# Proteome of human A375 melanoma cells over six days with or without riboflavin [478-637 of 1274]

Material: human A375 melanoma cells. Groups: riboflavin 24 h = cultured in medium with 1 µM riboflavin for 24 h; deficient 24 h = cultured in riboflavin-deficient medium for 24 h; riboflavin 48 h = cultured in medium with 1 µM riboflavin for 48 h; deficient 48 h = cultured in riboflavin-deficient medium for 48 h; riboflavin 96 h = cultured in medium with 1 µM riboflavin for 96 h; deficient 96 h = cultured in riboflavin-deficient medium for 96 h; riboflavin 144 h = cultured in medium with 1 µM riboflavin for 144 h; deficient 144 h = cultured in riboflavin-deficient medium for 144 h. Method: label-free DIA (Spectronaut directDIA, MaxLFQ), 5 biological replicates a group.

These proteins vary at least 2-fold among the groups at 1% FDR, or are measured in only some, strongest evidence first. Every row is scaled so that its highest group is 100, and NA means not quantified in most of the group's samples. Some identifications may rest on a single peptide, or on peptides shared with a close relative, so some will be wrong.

symbol,protein name,riboflavin 24 h,deficient 24 h,riboflavin 48 h,deficient 48 h,riboflavin 96 h,deficient 96 h,riboflavin 144 h,deficient 144 h
GPD2,"Glycerol-3-phosphate dehydrogenase, mitochondrial",100,89,93,78,89,60,97,49
SEC14L4,SEC14-like protein 4,37,35,41,45,37,52,77,100
HSPB1,Heat shock protein beta-1,87,71,73,100,52,41,75,32
RNF213,E3 ubiquitin-protein ligase RNF213,61,65,66,77,61,46,100,65
QSOX2,Sulfhydryl oxidase 2,96,100,91,63,89,58,83,37
ARHGAP4,Rho GTPase-activating protein 4,51,55,50,65,58,47,100,88
SLC30A1,Proton-coupled zinc antiporter SLC30A1,57,61,54,52,78,100,49,100
SLC5A6,Sodium-dependent multivitamin transporter,99,100,91,92,91,97,46,56
ACSS3,"Acyl-CoA synthetase short-chain family member 3, mitochondrial",41,44,48,48,57,45,100,88
TMEM205,Transmembrane protein 205,46,46,47,50,53,60,73,100
AKR1C1,Aldo-keto reductase family 1 member C1,17,17,21,14,23,81,24,100
SIDT2,SID1 transmembrane family member 2,41,47,57,55,58,47,75,100
TOP2A,DNA topoisomerase 2-alpha,67,86,56,43,55,100,25,25
WDR62,WD repeat-containing protein 62,91,97,93,100,93,75,63,45
PHLDB1,Pleckstrin homology-like domain family B member 1,52,52,53,60,55,50,93,100
PPRC1,Peroxisome proliferator-activated receptor gamma coactivator-related protein 1,88,100,77,68,82,70,42,NA
DGLUCY,"D-glutamate cyclase, mitochondrial",44,45,44,42,49,51,84,100
ETNK1,Ethanolamine kinase 1,84,100,91,79,76,73,53,43
CBX2,Chromobox protein homolog 2,100,96,77,88,73,60,78,45
CHPT1,Cholinephosphotransferase 1,100,98,80,87,75,87,41,64
HSPA2,Heat shock-related 70 kDa protein 2,49,47,49,48,42,100,45,47
WIPI1,WD repeat domain phosphoinositide-interacting protein 1,39,43,45,47,49,44,100,85
NUFIP1,FMR1-interacting protein NUFIP1,98,100,84,77,95,84,51,42
SLC27A1,Long-chain fatty acid transport protein 1,63,59,58,76,57,44,100,97
S100P,Protein S100-P,NA,NA,NA,NA,26,51,37,100
CLSPN,Claspin,98,100,74,70,67,76,35,NA
RAD18,E3 ubiquitin-protein ligase RAD18,99,97,100,90,99,98,67,49
ARHGEF6,Rho guanine nucleotide exchange factor 6,46,50,50,59,56,43,100,63
FBXO28,F-box only protein 28,98,100,95,80,82,75,61,44
SASS6,Spindle assembly abnormal protein 6 homolog,86,90,93,84,82,100,62,43
CEBPB,CCAAT/enhancer-binding protein beta,44,46,47,51,76,100,56,83
SLC7A5,Large neutral amino acids transporter small subunit 1,60,59,56,49,79,100,44,83
SCP2,Sterol carrier protein 2,49,45,49,52,50,68,76,100
SEMA3B,Semaphorin-3B,68,62,64,81,49,44,71,100
RAD51C,DNA repair protein RAD51 homolog 3,92,100,85,79,88,86,43,43
SNAI1,Zinc finger protein SNAI1,35,40,30,NA,29,100,23,NA
AEBP2,Zinc finger protein AEBP2,100,91,99,90,86,85,55,45
DUSP4,Dual specificity protein phosphatase 4,44,45,45,54,46,69,46,100
POU3F2,"POU domain, class 3, transcription factor 2",100,92,84,86,87,52,76,29
PDK1,"[Pyruvate dehydrogenase (acetyl-transferring)] kinase isozyme 1, mitochondrial",43,42,43,41,42,61,39,100
RPS27L,Ribosomal protein eS27-like,40,42,46,46,46,59,55,100
RILPL2,RILP-like protein 2,82,75,86,61,100,100,41,32
ITGA6,Integrin alpha-6,86,82,85,91,100,68,62,47
ZC3H3,Zinc finger CCCH domain-containing protein 3,89,100,86,79,90,84,54,40
POLE2,DNA polymerase epsilon subunit 2,99,97,100,90,82,47,51,NA
ZFP36L1,mRNA decay activator protein ZFP36L1,40,35,33,45,49,100,44,64
MCM8,DNA helicase MCM8,92,100,69,82,59,54,34,NA
SPO11,Meiotic recombination protein SPO11,75,90,100,78,74,78,50,33
GMIP,GEM-interacting protein,47,52,64,63,63,58,100,95
DNAJC15,DnaJ homolog subfamily C member 15,100,90,94,84,82,71,45,44
LAMC1,Laminin subunit gamma-1,81,87,92,100,87,62,80,35
GSDME,Gasdermin-E,48,54,46,56,49,47,89,100
FEM1B,Protein fem-1 homolog B,87,94,100,88,88,75,72,47
AMOT,Angiomotin,70,79,100,91,76,46,98,54
MRFAP1,MORF4 family-associated protein 1,97,76,100,69,80,66,37,24
UBXN8,UBX domain-containing protein 8,92,100,62,66,74,91,45,29
NDUFV2,"NADH dehydrogenase [ubiquinone] flavoprotein 2, mitochondrial",94,90,99,73,96,42,100,32
SERPINB2,Plasminogen activator inhibitor 2,NA,NA,NA,NA,NA,100,NA,15
TRPV2,Transient receptor potential cation channel subfamily V member 2,53,57,47,53,60,65,80,100
ORC1,Origin recognition complex subunit 1,100,90,89,70,91,58,49,52
S100A1,Protein S100-A1,54,64,52,53,34,40,90,100
CIZ1,Cip1-interacting zinc finger protein,100,95,85,82,96,81,68,43
ARHGAP11A,Rho GTPase-activating protein 11A,88,100,87,79,78,71,37,NA
QSER1,Glutamine and serine-rich protein 1,100,96,92,82,82,71,66,46
AEN,Apoptosis-enhancing nuclease,96,100,85,60,80,87,NA,47
XAGE1A,X antigen family member 1,95,100,73,75,74,71,24,NA
ACSF3,"Malonate--CoA ligase ACSF3, mitochondrial",49,49,48,55,52,61,74,100
ERO1A,ERO1-like protein alpha,92,91,87,81,96,58,100,42
IPPK,Inositol-pentakisphosphate 2-kinase,99,100,98,64,80,88,47,42
SLC19A1,Reduced folate transporter,100,99,95,79,81,72,49,41
CTDSPL2,CTD small phosphatase-like protein 2,94,99,100,77,87,89,56,45
AKR1C2,Aldo-keto reductase family 1 member C2,18,15,21,22,24,58,27,100
OBI1,ORC ubiquitin ligase 1,89,100,80,76,68,50,43,NA
XPC,DNA repair protein complementing XP-C cells,49,43,45,44,51,56,50,100
SLC6A8,Sodium- and chloride-dependent creatine transporter 1,41,44,54,53,71,87,62,100
USP3,Ubiquitin carboxyl-terminal hydrolase 3,97,100,96,88,90,79,70,49
TRDMT1,tRNA (cytosine(38)-C(5))-methyltransferase,79,97,100,77,86,56,59,30
VDR,Vitamin D3 receptor,83,88,94,64,93,100,45,35
DUSP11,RNA/RNP complex-1-interacting phosphatase,100,95,93,86,91,80,58,48
CENPM,Centromere protein M,97,100,71,90,59,51,30,NA
FUCA1,Tissue alpha-L-fucosidase,38,39,44,37,45,43,75,100
MTX3,Metaxin-3,59,59,47,56,58,68,74,100
NME3,Nucleoside diphosphate kinase 3,48,48,44,58,46,45,88,100
LOXL2,Lysyl oxidase homolog 2,83,100,55,85,47,49,25,NA
NLRX1,NLR family member X1,48,52,52,53,55,51,88,100
FTH1,Ferritin heavy chain,53,57,74,62,100,64,61,43
ACY1,Aminoacylase-1,48,48,60,60,61,58,100,91
NDRG1,Protein NDRG1,44,24,30,33,33,73,40,100
GSR,"Glutathione reductase, mitochondrial",51,52,51,52,49,91,54,100
ARG2,"Arginase-2, mitochondrial",75,80,72,100,62,51,55,42
GDPD1,Lysophospholipase D GDPD1,37,40,47,49,55,56,100,100
EEF1A2,Elongation factor 1-alpha 2,51,53,50,47,53,69,75,100
ABCC2,ATP-binding cassette sub-family C member 2,39,43,50,48,57,96,48,100
DCAF8,DDB1- and CUL4-associated factor 8,59,56,64,67,55,45,100,83
AXL,Tyrosine-protein kinase receptor UFO,100,93,65,72,75,78,42,57
TST,Thiosulfate sulfurtransferase,47,51,57,67,55,71,80,100
TRIM16,Tripartite motif-containing protein 16,46,55,47,47,64,100,40,95
ISCA1,"Iron-sulfur cluster assembly 1 homolog, mitochondrial",91,86,100,87,67,77,47,91
TRAPPC4,Trafficking protein particle complex subunit 4,87,100,91,82,71,66,51,50
CDKAL1,Threonylcarbamoyladenosine tRNA methylthiotransferase,100,96,80,79,76,74,53,50
NAPRT,Nicotinate phosphoribosyltransferase,55,55,59,66,59,50,100,89
PLIN2,Perilipin-2,54,59,45,43,47,100,33,64
COQ8B,"Atypical kinase COQ8B, mitochondrial",72,80,94,94,79,45,100,49
DNAJA4,DnaJ homolog subfamily A member 4,100,99,81,82,76,67,54,35
GGCX,Vitamin K-dependent gamma-carboxylase,96,92,66,100,69,49,57,72
DNA2,DNA replication ATP-dependent helicase/nuclease DNA2,100,99,99,91,76,81,40,NA
NADSYN1,Glutamine-dependent NAD(+) synthetase,45,48,57,46,51,66,67,100
SPDL1,Protein Spindly,94,100,77,66,74,78,33,NA
PDCD4,Programmed cell death protein 4,45,42,65,73,68,53,100,64
PARP2,Poly [ADP-ribose] polymerase 2,87,87,76,64,68,100,40,45
CCNH,Cyclin-H,100,98,91,88,90,87,61,44
ISYNA1,Inositol-3-phosphate synthase 1,54,56,57,70,56,45,100,78
TNRC6A,Trinucleotide repeat-containing gene 6A protein,100,94,94,82,72,66,49,42
RFC1,Replication factor C subunit 1,100,91,95,95,88,84,68,50
KCTD15,BTB/POZ domain-containing protein KCTD15,88,80,81,75,100,78,62,41
HDHD3,Haloacid dehalogenase-like hydrolase domain-containing protein 3,38,43,52,47,46,51,71,100
NEK9,Serine/threonine-protein kinase Nek9,43,47,51,55,57,54,100,81
GTSE1,G2 and S phase-expressed protein 1,99,100,71,74,84,87,42,NA
KIFC3,Kinesin-like protein KIFC3,95,87,91,80,100,76,85,46
GPT2,Alanine aminotransferase 2,51,47,57,57,100,98,64,66
MAGEA3,Melanoma-associated antigen 3,100,100,95,89,70,75,45,50
RHPN2,Rhophilin-2,100,100,92,88,66,63,62,45
JUP,Junction plakoglobin,32,36,52,51,53,62,86,100
ARMCX3,Armadillo repeat-containing X-linked protein 3,55,50,56,64,54,65,64,100
DOCK6,Dedicator of cytokinesis protein 6,51,58,60,64,54,49,100,94
DIPK2A,Divergent protein kinase domain 2A,86,97,77,76,84,100,49,59
PTK7,Inactive tyrosine-protein kinase 7,74,71,82,100,93,57,87,48
C11orf68,UPF0696 protein C11orf68,44,46,46,47,55,61,66,100
VLDLR,Very low-density lipoprotein receptor,36,29,36,NA,100,95,46,81
TES,Testin,60,57,47,59,70,86,77,100
TRIM23,E3 ubiquitin-protein ligase TRIM23,85,100,89,82,80,67,63,35
MINDY1,Ubiquitin carboxyl-terminal hydrolase MINDY-1,44,36,59,59,50,49,85,100
ITGA1,Integrin alpha-1,43,50,48,63,55,36,100,45
SHFL,Shiftless antiviral inhibitor of ribosomal frameshifting protein,36,36,33,52,40,46,100,99
SYNGR3,Synaptogyrin-3,41,32,41,51,43,30,100,92
LAD1,Ladinin-1,36,34,35,39,31,38,100,90
BUD23,18S rRNA (guanine-N(7))-methyltransferase,93,100,84,77,87,77,55,49
RBL2,Retinoblastoma-like protein 2,29,36,54,57,47,34,84,100
ENDOD1,Endonuclease domain-containing 1 protein,51,53,49,45,52,67,60,100
CENPT,Centromere protein T,94,97,100,97,94,67,71,42
PDCL3,Phosducin-like protein 3,88,100,94,87,80,80,52,46
DNAJC6,Auxilin,55,49,57,57,50,80,72,100
HAPLN1,Hyaluronan and proteoglycan link protein 1,72,71,70,84,54,34,100,46
DMWD,Dystrophia myotonica WD repeat-containing protein,98,95,98,93,100,78,67,49
SPATA20,Spermatogenesis-associated protein 20,50,49,57,54,57,60,87,100
MVK,Mevalonate kinase,45,49,69,65,70,53,100,57
FAM8A1,Protein FAM8A1,49,49,47,59,46,50,94,100
PAPOLG,Poly(A) polymerase gamma,92,100,88,83,86,83,55,49
TMT1B,Thiol S-methyltransferase TMT1B,53,48,44,57,43,53,81,100
DGCR8,Microprocessor complex subunit DGCR8,100,96,90,84,77,84,62,43
ZNF512B,Zinc finger protein 512B,57,56,69,77,59,47,100,80
PRAF2,PRA1 family protein 2,47,38,43,48,44,54,86,100
SCARB1,Scavenger receptor class B member 1,67,61,81,69,92,67,100,34
TTC12,Tetratricopeptide repeat protein 12,89,97,100,90,85,59,NA,32
CD55,Complement decay-accelerating factor,38,44,22,35,38,57,63,100
LRRC42,Leucine-rich repeat-containing protein 42,91,93,100,96,89,54,60,43
MLLT11,Protein AF1q,74,76,100,76,74,76,70,29
TNFRSF10A,Tumor necrosis factor receptor superfamily member 10A,54,59,30,29,52,100,30,53
AKAP12,A-kinase anchor protein 12,85,79,65,77,63,54,100,41
TRADD,Tumor necrosis factor receptor type 1-associated DEATH domain protein,48,52,49,56,49,53,68,100